## Proteome time course of mouse embryonic stem cells entering mTOR inhibitor-induced pausing

Mouse E14 embryonic stem cells grown in serum with LIF were treated with an mTOR inhibitor and collected over the first two days. mTOR is a kinase that couples nutrient and growth-factor signals to protein synthesis and cell growth. Blocking it pushes these cells and early embryos into a reversible dormant state resembling embryonic diapause, the natural pause in which a blastocyst delays implantation.

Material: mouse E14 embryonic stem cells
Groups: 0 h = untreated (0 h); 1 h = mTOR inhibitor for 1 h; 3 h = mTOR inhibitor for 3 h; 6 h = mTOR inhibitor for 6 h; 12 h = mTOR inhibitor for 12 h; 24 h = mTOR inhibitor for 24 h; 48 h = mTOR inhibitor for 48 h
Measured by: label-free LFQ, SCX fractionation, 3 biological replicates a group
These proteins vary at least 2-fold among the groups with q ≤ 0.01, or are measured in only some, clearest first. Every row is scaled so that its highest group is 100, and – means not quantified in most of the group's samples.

gene name	protein id	name	0 h	1 h	3 h	6 h	12 h	24 h	48 h
Ireb2	Q811J3	Iron-responsive element-binding protein 2	100	98	77	33	4	14	17
Col18a1	P39061	Collagen alpha-1(XVIII) chain	19	17	14	4	14	30	100
Odc1	P00860	Ornithine decarboxylase	100	42	10	6	17	72	60
Deptor	Q570Y9	DEP domain-containing mTOR-interacting protein	19	21	21	28	38	67	100
Ephx2	P34914	Bifunctional epoxide hydrolase 2	28	27	29	31	36	62	100
Usp11	Q99K46	Ubiquitin carboxyl-terminal hydrolase 11	28	14	19	25	57	100	55
Pdcd4	Q61823	Programmed cell death protein 4	23	24	27	34	48	73	100
Agrn	A2ASQ1	Agrin	42	35	20	27	31	76	100
Fn1	P11276	Fibronectin	37	32	34	47	65	79	100
Cdc34	Q8CFI2	Ubiquitin-conjugating enzyme E2 R1	100	76	80	63	54	46	28
Grb10	Q60760	Growth factor receptor-bound protein 10	100	84	69	41	36	–	17
Apoe	P08226	Apolipoprotein E	48	31	29	44	53	71	100
Hmox1	P14901	Heme oxygenase 1	100	88	98	85	69	50	36
Calb2	Q08331	Calretinin	31	34	26	24	32	57	100
Mvp	Q9EQK5	Major vault protein	100	97	94	77	61	48	37
Aldh6a1	Q9EQ20	Methylmalonate-semialdehyde/malonate-semialdehyde dehydrogenase [acylating], mitochondrial	39	35	35	43	49	73	100
Eef1b	O70251	Elongation factor 1-beta	85	100	83	76	66	52	41
Pmm1	O35621	Phosphomannomutase 1	100	80	70	48	42	34	33
Csde1	Q91W50	Cold shock domain-containing protein E1	96	100	91	82	59	50	44
Atp6ap2	Q9CYN9	Renin receptor	44	30	45	71	77	100	95
Ptprf	A2A8L5	Receptor-type tyrosine-protein phosphatase F	25	31	23	36	50	88	100
Map1lc3b	Q9CQV6	Microtubule-associated protein 1 light chain 3 beta	100	78	30	37	38	46	42
Grn	P28798	Progranulin	42	38	38	56	60	89	100
Ddah2	Q99LD8	Putative hydrolase DDAH2	35	35	39	39	43	69	100
Enpp3	Q6DYE8	Ectonucleotide pyrophosphatase/phosphodiesterase family member 3	41	43	60	67	63	82	100
H2bc1	P70696	Histone H2B type 1-A	22	–	–	–	100	99	44
Hexb	P20060	Beta-hexosaminidase subunit beta	39	41	42	49	59	83	100
Ipo7	Q9EPL8	Importin-7	100	89	88	76	61	50	45
Gstz1	Q9WVL0	Maleylacetoacetate isomerase	43	38	53	50	58	100	97
C2cd5	Q7TPS5	C2 domain-containing protein 5	40	47	27	47	47	64	100
Ube2s	Q921J4	Ubiquitin-conjugating enzyme E2 S	93	100	77	55	46	45	44
Hspg2	Q05793	Basement membrane-specific heparan sulfate proteoglycan core protein	55	56	42	32	33	75	100
Baiap2	Q8BKX1	BAR/IMD domain-containing adapter protein 2	100	75	78	68	61	50	32
Nid1	P10493	Nidogen-1	56	38	29	26	45	46	100
Eef1g	Q9D8N0	Elongation factor 1-gamma	83	100	98	86	76	52	49
Riok2	Q9CQS5	Serine/threonine-protein kinase RIO2	89	100	88	61	32	47	29
Vwa5a	Q99KC8	von Willebrand factor A domain-containing protein 5A	47	49	49	55	64	83	100
Vwa8	Q8CC88	von Willebrand factor A domain-containing protein 8	39	42	48	50	48	68	100
Acbd6	Q9D061	Acyl-CoA-binding domain-containing protein 6	100	86	76	52	35	37	35
Ube2c	Q9D1C1	Ubiquitin-conjugating enzyme E2 C	96	100	62	47	46	46	43
Alpl	P09242	Alkaline phosphatase, tissue-nonspecific isozyme	45	47	52	56	61	74	100
Psph	Q99LS3	Phosphoserine phosphatase	100	95	96	94	80	61	35
Ogdhl	E9Q7L0	2-oxoglutarate dehydrogenase-like, mitochondrial	47	51	57	67	84	100	97
Mtor	Q9JLN9	Serine/threonine-protein kinase mTOR	59	44	54	54	62	75	100
Glb1	P23780	Beta-galactosidase	45	44	44	47	65	97	100
Dgka	O88673	Diacylglycerol kinase alpha	31	37	42	45	60	78	100
Ldhb	P16125	L-lactate dehydrogenase B chain	47	49	51	45	51	69	100
Dnajc6	Q80TZ3	Auxilin	32	38	37	42	46	100	75
Phgdh	Q61753	D-3-phosphoglycerate dehydrogenase	97	100	95	97	79	56	46
Cbr3	Q8K354	Carbonyl reductase [NADPH] 3	92	95	97	100	78	65	41
Klhdc4	Q921I2	Kelch domain-containing protein 4	93	100	98	94	78	59	43
Sh3d19	Q91X43	SH3 domain-containing protein 19	33	36	36	–	46	68	100
Nid2	O88322	Nidogen-2	57	41	38	42	49	88	100
Anxa2	P07356	Annexin A2	98	100	95	84	71	40	46
Hspa1a/Hspa1b	Q61696	Heat shock 70 kDa protein 1A	100	99	98	87	75	59	44
Prpf40b	Q80W14	Pre-mRNA-processing factor 40 homolog B	51	–	43	40	68	100	99
Ass1	P16460	Argininosuccinate synthase	91	100	80	89	72	57	39
Ltv1	Q6NSQ7	Protein LTV1 homolog	100	98	95	69	60	46	53
Cdc20	Q9JJ66	Cell division cycle protein 20 homolog	100	74	73	62	60	61	34
Baz2b	A2AUY4	Bromodomain adjacent to zinc finger domain protein 2B	44	47	39	–	54	59	100
Ifrd1	P19182	Interferon-related developmental regulator 1	47	46	64	98	100	41	40
Usp28	Q5I043	Ubiquitin carboxyl-terminal hydrolase 28	50	44	47	49	66	77	100
H1f10	Q80ZM5	H1 histone family, member X	43	34	44	53	59	64	100
Acaca	Q5SWU9	Acetyl-CoA carboxylase 1	100	85	85	74	59	48	73
Clybl	Q8R4N0	Citramalyl-CoA lyase, mitochondrial	49	46	41	40	48	83	100
Fstl1	Q62356	Follistatin-related protein 1	38	35	–	–	–	62	100
Ago1	Q8CJG1	Protein argonaute-1	40	47	48	42	44	70	100
Trim32	Q8CH72	E3 ubiquitin-protein ligase TRIM32	91	100	91	51	47	36	48
Thnsl1	Q8BH55	Threonine synthase-like 1	40	37	53	52	60	89	100
Ctsa	P16675	Lysosomal protective protein	46	51	51	72	69	100	97
Fahd1	Q8R0F8	Oxaloacetate tautomerase FAHD1, mitochondrial	43	39	41	–	68	93	100
Wee1	P47810	Wee1-like protein kinase	51	47	–	39	60	82	100
Slc7a6os	Q7TPE5	Probable RNA polymerase II nuclear localization protein SLC7A6OS	76	80	79	100	55	41	44
Tpm2	P58774	Tropomyosin beta chain	100	82	84	73	55	47	38
Amdhd2	Q8JZV7	N-acetylglucosamine-6-phosphate deacetylase	53	45	53	54	75	100	83
Alad	P10518	Delta-aminolevulinic acid dehydratase	100	90	99	81	64	46	40
Fkbp9	Q9Z247	Peptidyl-prolyl cis-trans isomerase FKBP9	100	91	90	75	62	49	47
Dohh	Q99LN9	Deoxyhypusine hydroxylase	100	91	97	88	67	63	47
Epcam	Q99JW5	Epithelial cell adhesion molecule	51	40	43	46	53	79	100
Lire1	P11260	LINE-1 retrotransposable element ORF1 protein	82	78	79	100	94	72	47
Ppox	P51175	Protoporphyrinogen oxidase	51	43	58	60	82	89	100
Prkdc	P97313	DNA-dependent protein kinase catalytic subunit	48	43	50	55	60	75	100
Mccc2	Q3ULD5	Methylcrotonoyl-CoA carboxylase beta chain, mitochondrial	56	49	59	63	71	88	100
Tubb6	Q922F4	Tubulin beta-6 chain	100	86	96	89	68	50	50
Rps11	P62281	Small ribosomal subunit protein uS17	71	100	80	70	66	45	45
Psat1	Q99K85	Phosphoserine aminotransferase	90	100	98	97	73	53	49
Dock6	Q8VDR9	Dedicator of cytokinesis protein 6	50	47	54	49	47	67	100
Ptcd1	Q8C2E4	Pentatricopeptide repeat-containing protein 1, mitochondrial	100	74	85	82	74	55	46
Mex3a	G3UYU0	Mex3 RNA binding family member A	68	54	48	69	77	100	87
Ndrg2	Q9QYG0	Protein NDRG2	53	49	46	43	56	71	100
Serpinb9b	Q9DAV6	R86	98	99	100	96	82	67	44
Eral1	Q9CZU4	GTPase Era, mitochondrial	95	82	100	85	82	56	45
Akap9	Q70FJ1	A-kinase anchor protein 9	45	45	60	61	77	88	100
Pccb	Q99MN9	Propionyl-CoA carboxylase beta chain, mitochondrial	57	47	58	62	72	87	100
Sars1	P26638	Serine--tRNA ligase, cytoplasmic	84	100	81	77	64	54	47
Slc1a5	P51912	Neutral amino acid transporter B(0)	90	100	95	97	70	50	58
Add1	Q9QYC0	Alpha-adducin	68	49	58	49	51	83	100
Tfcp2l1	Q3UNW5	Transcription factor CP2-like protein 1	60	49	49	59	78	100	86
Tfdp1	Q08639	Transcription factor Dp-1	83	100	71	61	65	55	49
Macroh2a1	Q9QZQ8	Core histone macro-H2A.1	49	60	55	61	73	86	100
Hs1bp3	Q3TC93	HCLS1-binding protein 3	53	51	50	55	62	100	88
Skp2	Q9Z0Z3	S-phase kinase-associated protein 2	98	100	67	66	50	52	56

Several classic targets of mTOR feedback move as expected. DEPTOR and PDCD4, which are normally marked for degradation after phosphorylation by mTOR or its kinase S6K, accumulate steadily, while GRB10, which mTORC1 phosphorylation stabilizes, falls. The serine-synthesis enzymes PSAT1 and PSPH decline, and lysosomal proteins such as HEXB, progranulin and the renin receptor rise, consistent with reduced anabolic signalling and a shift toward lysosomal activity.